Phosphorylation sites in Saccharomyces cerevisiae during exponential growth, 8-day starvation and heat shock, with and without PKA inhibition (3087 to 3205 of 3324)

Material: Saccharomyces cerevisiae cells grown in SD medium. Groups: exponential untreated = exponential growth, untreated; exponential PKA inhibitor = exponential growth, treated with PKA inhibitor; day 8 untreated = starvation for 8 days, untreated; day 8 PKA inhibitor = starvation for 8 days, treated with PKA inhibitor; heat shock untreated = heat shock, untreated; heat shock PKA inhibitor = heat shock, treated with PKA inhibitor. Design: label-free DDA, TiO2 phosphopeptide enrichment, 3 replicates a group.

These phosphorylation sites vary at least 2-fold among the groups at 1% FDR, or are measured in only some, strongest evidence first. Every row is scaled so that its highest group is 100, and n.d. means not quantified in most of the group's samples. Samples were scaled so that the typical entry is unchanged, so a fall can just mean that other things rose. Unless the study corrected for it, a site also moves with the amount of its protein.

| Symbol | Site | Accession | Name | exponential untreated | exponential PKA inhibitor | day 8 untreated | day 8 PKA inhibitor | heat shock untreated | heat shock PKA inhibitor |
| --- | --- | --- | --- | --- | --- | --- | --- | --- | --- |
| OSH2 | S451 | Q12451 | Oxysterol-binding protein homolog 2 | n.d. | n.d. | 100 | 65 | n.d. | n.d. |
| TPO4 | S4 | Q12256 | Polyamine transporter 4 | 63 | 62 | n.d. | n.d. | 44 | 100 |
| NUP116 | S886 | Q02630 | Nucleoporin NUP116/NSP116 | n.d. | n.d. | 51 | 100 | n.d. | n.d. |
| CET1 | S124 | O13297 | mRNA-capping enzyme subunit beta | 62 | 100 | n.d. | 51 | 51 | 47 |
| STE20 | S169 | Q03497 | Serine/threonine-protein kinase STE20 | 87 | 70 | 45 | n.d. | 100 | 77 |
| RIM15 | T747 | P43565 | Serine/threonine-protein kinase RIM15 | 54 | 79 | n.d. | 100 | 52 | 70 |
| HSP42 | S204 | Q12329 | Heat shock protein 42 | n.d. | n.d. | 100 | 32 | n.d. | n.d. |
| AMS1 | S71 | P22855 | Alpha-mannosidase | n.d. | n.d. | 76 | 100 | n.d. | n.d. |
| PRR1 | S132 | P28708 | Serine/threonine-protein kinase PRR1 | 84 | 42 | n.d. | 65 | 50 | 100 |
| SBE22 | S242 | P38814 | Protein SBE22 | 65 | n.d. | n.d. | n.d. | 34 | 100 |
| RNR1 | S887 | P21524 | Ribonucleoside-diphosphate reductase large chain 1 | 84 | 79 | n.d. | n.d. | 97 | 100 |
| QDR2 | T36 | P40474 | Quinidine resistance protein 2 | n.d. | n.d. | n.d. | n.d. | 74 | 100 |
| YDR239C | S363 | Q03780 | Uncharacterized protein YDR239C | 100 | 64 | n.d. | n.d. | n.d. | n.d. |
| TPO4 | S10 | Q12256 | Polyamine transporter 4 | 63 | 64 | n.d. | n.d. | 44 | 100 |
| ALE1 | S610 | Q08548 | Lysophospholipid acyltransferase | 65 | 49 | n.d. | n.d. | 100 | 51 |
| REG1 | S66 | Q00816 | Resistance to glucose repression protein 1 | n.d. | n.d. | 100 | 49 | n.d. | n.d. |
| CLA4 | S26 | P48562 | Serine/threonine-protein kinase CLA4 | 51 | n.d. | 47 | n.d. | 98 | 100 |
| SSK2 | T1573 | P53599 | MAP kinase kinase kinase SSK2 | 88 | 98 | n.d. | n.d. | 100 | 51 |
| ASK10 | S989 | P48361 | Activator of SKN7 protein 10 | 73 | 100 | n.d. | 64 | 70 | 55 |
| TY1B-PL | S956 | Q12414 | Transposon Ty1-PL Gag-Pol polyprotein | 99 | 100 | n.d. | n.d. | 68 | 38 |
| CEF1 | S342 | Q03654 | Pre-mRNA-splicing factor CEF1 | n.d. | 44 | n.d. | 100 | 58 | 53 |
| SKT5 | S136 | P34226 | Chitin synthase regulator SKT5 | 100 | 52 | n.d. | n.d. | 75 | 42 |
| BUD4 | S811 | P47136 | Bud site selection protein 4 | 82 | 100 | n.d. | n.d. | 51 | 85 |
| RQC2 | S772 | Q12532 | Ribosome quality control complex subunit 2 | n.d. | n.d. | 100 | 55 | n.d. | n.d. |
| PTC3 | T373 | P34221 | Protein phosphatase 2C homolog 3 | n.d. | n.d. | n.d. | 56 | 70 | 100 |
| YNL095C | S374 | P53932 | Uncharacterized transporter YNL095C | 72 | 50 | n.d. | n.d. | 100 | 50 |
| MLF3 | S183 | P32047 | Protein MLF3 | 100 | 89 | n.d. | n.d. | 54 | 54 |
| SWI5 | S660 | P08153 | Transcriptional factor SWI5 | 84 | 56 | n.d. | n.d. | 100 | n.d. |
| CMD1 | T111 | P06787 | Calmodulin | n.d. | n.d. | 76 | 100 | n.d. | n.d. |
| ZRG8 | S522 | P40021 | Zinc-regulated protein 8 | 66 | 100 | n.d. | n.d. | 73 | 96 |
| PBP1 | S436 | P53297 | PAB1-binding protein 1 | 89 | 100 | n.d. | 51 | 45 | 47 |
| SEC7 | S1752 | P11075 | ADP-ribosylation factor guanine nucleotide-exchange factor SEC7 | n.d. | n.d. | 100 | 74 | 47 | 76 |
| IGD1 | S96 | P43598 | Inhibitor of glycogen debranching 1 | n.d. | n.d. | 100 | 77 | n.d. | n.d. |
| DNF2 | S1566 | Q12675 | Phospholipid-transporting ATPase DNF2 | 100 | 70 | n.d. | n.d. | 69 | 79 |
| STE50 | S196 | P25344 | Protein STE50 | 55 | 47 | n.d. | n.d. | 91 | 100 |
| NUP60 | S382 | P39705 | Nucleoporin NUP60 | 100 | 45 | n.d. | n.d. | 90 | 84 |
| VHS2 | S301 | P40463 | Protein VHS2 | 54 | 53 | n.d. | n.d. | 100 | 68 |
| VIP1 | S141 | Q06685 | Inositol hexakisphosphate and diphosphoinositol-pentakisphosphate kinase | n.d. | 100 | n.d. | n.d. | 91 | 51 |
| AVT4 | T51 | P50944 | Vacuolar amino acid transporter 4 | 100 | 52 | n.d. | n.d. | 76 | 50 |
| PFK26 | S795 | P40433 | 6-phosphofructo-2-kinase 1 | n.d. | n.d. | 58 | 100 | n.d. | n.d. |
| OLA1 | S119 | P38219 | Obg-like ATPase 1 | n.d. | n.d. | n.d. | n.d. | 47 | 100 |
| ESBP6 | S50 | P53918 | Uncharacterized transporter ESBP6 | 76 | 100 | n.d. | n.d. | 71 | 49 |
| NET1 | S60 | P47035 | Nucleolar protein NET1 | 100 | 48 | n.d. | n.d. | n.d. | n.d. |
| ESC2 | S71 and/or S73 and/or S76 | Q06340 | Protein ESC2 | n.d. | 52 | n.d. | n.d. | 100 | n.d. |
| HER1 | S157 | Q12276 | HMG2-induced ER-remodeling protein 1 | 51 | 52 | n.d. | 69 | 100 | 87 |
| SEC16 | S2130 | P48415 | COPII coat assembly protein SEC16 | 100 | 74 | n.d. | n.d. | 85 | 51 |
| ZRG8 | S519 | P40021 | Zinc-regulated protein 8 | 68 | 100 | n.d. | n.d. | 69 | 97 |
| PUF3 | T89 | Q07807 | mRNA-binding protein PUF3 | 75 | 100 | n.d. | n.d. | n.d. | n.d. |
| AVT3 | S119 | P36062 | Vacuolar amino acid transporter 3 | n.d. | 100 | n.d. | n.d. | n.d. | 61 |
| PMA1 | T647 | P05030 | Plasma membrane ATPase 1 | n.d. | n.d. | 100 | 77 | n.d. | n.d. |
| GIN4 | S666 | Q12263 | Serine/threonine-protein kinase GIN4 | 100 | 100 | n.d. | n.d. | 60 | 62 |
| ENO1 | S196 | P00924 | Enolase 1 | n.d. | n.d. | 79 | 100 | n.d. | n.d. |
| CTR9 | S907 | P89105 | RNA polymerase-associated protein CTR9 | n.d. | n.d. | 59 | 100 | n.d. | n.d. |
| GAC1 | S28 | P28006 | Serine/threonine-protein phosphatase 1 regulatory subunit GAC1 | n.d. | n.d. | 82 | 100 | n.d. | n.d. |
| OSH2 | T419 | Q12451 | Oxysterol-binding protein homolog 2 | n.d. | n.d. | 69 | 100 | n.d. | n.d. |
| OSH2 | S722 | Q12451 | Oxysterol-binding protein homolog 2 | 59 | 100 | n.d. | 46 | 62 | 92 |
| BTN2 | S30 | P53286 | Protein BTN2 | n.d. | n.d. | n.d. | n.d. | 100 | 77 |
| MCM4 | S69 | P30665 | DNA replication licensing factor MCM4 | 56 | 100 | n.d. | n.d. | n.d. | n.d. |
| FPS1 | S172 | P23900 | Glycerol uptake/efflux facilitator protein | 50 | 96 | n.d. | n.d. | 100 | 64 |
| RQC2 | S775 | Q12532 | Ribosome quality control complex subunit 2 | n.d. | n.d. | 100 | 62 | n.d. | n.d. |
| BUD4 | S91 | P47136 | Bud site selection protein 4 | 70 | 57 | n.d. | n.d. | 100 | 87 |
| KEL1 | S613 | P38853 | Kelch repeat-containing protein 1 | 66 | n.d. | 42 | 100 | n.d. | n.d. |
| DED1 | S543 | P06634 | ATP-dependent RNA helicase DED1 | 44 | 100 | n.d. | n.d. | 60 | 57 |
| SFL1 | S556 | P20134 | Flocculation suppression protein | 74 | 100 | n.d. | n.d. | 56 | 93 |
| RTC5 | S152 | Q12108 | Restriction of telomere capping protein 5 | n.d. | n.d. | 63 | 100 | n.d. | n.d. |
| BEM2 | S1768 | P39960 | GTPase-activating protein BEM2/IPL2 | 100 | n.d. | n.d. | n.d. | 65 | n.d. |
| IOC4 | S73 | Q04213 | ISWI one complex protein 4 | n.d. | 63 | 73 | n.d. | 98 | 100 |
| BSP1 | S185 | Q06604 | F-actin capping regulator BSP1 | 100 | 96 | n.d. | n.d. | 52 | 63 |
| KRE6 | S122 | P32486 | Beta-glucan synthesis-associated protein KRE6 | 79 | 94 | n.d. | n.d. | 100 | 55 |
| HXT5 | S52 | P38695 | Probable glucose transporter HXT5 | n.d. | n.d. | 84 | 100 | n.d. | n.d. |
| RTT106 | S408 | P40161 | Histone chaperone RTT106 | 61 | 50 | n.d. | n.d. | 100 | 75 |
| REG1 | S925 | Q00816 | Resistance to glucose repression protein 1 | n.d. | n.d. | 61 | 100 | n.d. | n.d. |
| MPP6 | S42 | P53725 | M-phase phosphoprotein 6 homolog | n.d. | 100 | n.d. | n.d. | 97 | 54 |
| KCC4 | S848 | P25389 | Probable serine/threonine-protein kinase KCC4 | 92 | 86 | n.d. | n.d. | 100 | 64 |
| VPS30 | T142 | Q02948 | Vacuolar protein sorting-associated protein 30 | n.d. | n.d. | n.d. | 47 | 79 | 100 |
| TY1B-PL | S1093 | Q12414 | Transposon Ty1-PL Gag-Pol polyprotein | 79 | 85 | n.d. | n.d. | 100 | 47 |
| CUE5 | T367 | Q08412 | Ubiquitin-binding protein CUE5 | 58 | 100 | n.d. | n.d. | 85 | 50 |
| CUE5 | T364 | Q08412 | Ubiquitin-binding protein CUE5 | 76 | 100 | 58 | n.d. | 99 | 76 |
| SNT1 | S416 | P25357 | Probable DNA-binding protein SNT1 | n.d. | n.d. | 64 | 100 | n.d. | n.d. |
| RAD53 | S789 | P22216 | Serine/threonine-protein kinase RAD53 | n.d. | n.d. | 100 | 81 | n.d. | n.d. |
| TCB2 | S2 and/or S5 | P48231 | Tricalbin-2 | 73 | 100 | n.d. | n.d. | n.d. | 63 |
| UTP8 | S150 | P53276 | U3 small nucleolar RNA-associated protein 8 | n.d. | 100 | n.d. | n.d. | n.d. | 58 |
| HBT1 | S398 | Q07653 | Protein HBT1 | n.d. | n.d. | n.d. | 100 | n.d. | 55 |
| ARK1 | S502 | P53974 | Actin-regulating kinase 1 | n.d. | n.d. | 100 | 63 | n.d. | n.d. |
| MAK21 | S129 | Q12176 | Ribosome biogenesis protein MAK21 | 57 | 71 | n.d. | n.d. | 100 | 98 |
| SGV1 | T405 | P23293 | Serine/threonine-protein kinase BUR1 | n.d. | n.d. | 65 | 100 | n.d. | n.d. |
| PKH1 | S5 | Q03407 | Serine/threonine-protein kinase PKH1 | 60 | 72 | n.d. | n.d. | 92 | 100 |
| RPS9B | S162 | P05755 | Small ribosomal subunit protein uS4B | n.d. | n.d. | 69 | 100 | n.d. | n.d. |
| TCO89 | S115 | Q08921 | Target of rapamycin complex 1 subunit TCO89 | 61 | 68 | n.d. | n.d. | 50 | 100 |
| CRN1 | T466 | Q06440 | Coronin-like protein | 67 | 91 | 100 | n.d. | n.d. | n.d. |
| STE20 | T172 | Q03497 | Serine/threonine-protein kinase STE20 | 96 | 67 | n.d. | n.d. | 100 | 74 |
| STE50 | S202 | P25344 | Protein STE50 | 63 | 70 | n.d. | n.d. | 100 | 98 |
| MSC3 | S658 | Q05812 | Meiotic sister-chromatid recombination protein 3 | n.d. | n.d. | 56 | n.d. | 91 | 100 |
| SPT7 | T78 | P35177 | SAGA complex subunit SPT7 | 98 | 84 | n.d. | n.d. | 100 | n.d. |
| POM152 | S45 | P39685 | Nucleoporin POM152 | n.d. | n.d. | 100 | 83 | n.d. | n.d. |
| DED1 | S541 | P06634 | ATP-dependent RNA helicase DED1 | 53 | n.d. | n.d. | n.d. | 72 | 100 |
| MEP2 | S491 | P41948 | Ammonium transporter MEP2 | 75 | 100 | n.d. | n.d. | 70 | 58 |
| ALY2 | S155 | P47029 | Arrestin-related trafficking adapter 3 | n.d. | 65 | 92 | 54 | 100 | 86 |
| SKG6 | S157 and/or S160 and/or S161 | P32900 | Protein SKG6 | n.d. | 100 | n.d. | n.d. | 95 | 59 |
| PAL1 | S121 | Q05518 | Protein PAL1 | 100 | n.d. | n.d. | 50 | n.d. | n.d. |
| TDH3 | S208 | P00359 | Glyceraldehyde-3-phosphate dehydrogenase 3 | 84 | 72 | n.d. | n.d. | 100 | 74 |
| CUS1 | S114 | Q02554 | Cold sensitive U2 snRNA suppressor 1 | n.d. | n.d. | 100 | 87 | n.d. | n.d. |
| OSH2 | T822 | Q12451 | Oxysterol-binding protein homolog 2 | 61 | 66 | n.d. | n.d. | 85 | 100 |
| AIM3 | S847 | P38266 | Altered inheritance of mitochondria protein 3 | n.d. | 77 | 64 | 75 | 100 | 90 |
| RAV1 | S1244 | P47104 | Regulator of V-ATPase in vacuolar membrane protein 1 | 77 | 100 | n.d. | n.d. | 72 | 64 |
| SUM1 | T697 | P46676 | Suppressor of mar1-1 protein | n.d. | 67 | 98 | n.d. | 69 | 100 |
| FPR1 | S51 | P20081 | FK506-binding protein 1 | n.d. | n.d. | 55 | 100 | n.d. | n.d. |
| ESS1 | S161 | P22696 | Peptidyl-prolyl cis-trans isomerase ESS1 | n.d. | n.d. | 78 | 69 | 61 | 100 |
| SEC7 | S809 | P11075 | ADP-ribosylation factor guanine nucleotide-exchange factor SEC7 | n.d. | 93 | n.d. | 77 | 70 | 100 |
| HIP1 | S66 | P06775 | Histidine permease | 84 | 100 | n.d. | n.d. | n.d. | n.d. |
| TPO4 | S646 | Q12256 | Polyamine transporter 4 | 72 | n.d. | n.d. | n.d. | 100 | 72 |
| NVJ2 | S717 | Q06833 | Nucleus-vacuole junction protein 2 | 80 | 100 | 57 | n.d. | 79 | 99 |
| STE20 | S502 | Q03497 | Serine/threonine-protein kinase STE20 | 61 | 79 | n.d. | n.d. | 100 | 66 |
| AVO1 | S1024 and/or S1027 | Q08236 | Target of rapamycin complex 2 subunit AVO1 | n.d. | n.d. | 100 | 69 | n.d. | n.d. |
| SRV2 | S256 | P17555 | Adenylyl cyclase-associated protein | n.d. | n.d. | 100 | 72 | n.d. | n.d. |
| ABP140 | S321 | Q08641 | tRNA(Thr) (cytosine(32)-N(3))-methyltransferase | 77 | 100 | n.d. | n.d. | 74 | 83 |
| YFR016C | S180 | P43597 | Uncharacterized protein YFR016C | 92 | 78 | 69 | 90 | 100 | n.d. |
| BOP3 | S323 | P53958 | Protein BOP3 | n.d. | n.d. | 88 | 100 | n.d. | n.d. |
| POL1 | S169 | P13382 | DNA polymerase alpha catalytic subunit A | 100 | 82 | n.d. | n.d. | n.d. | n.d. |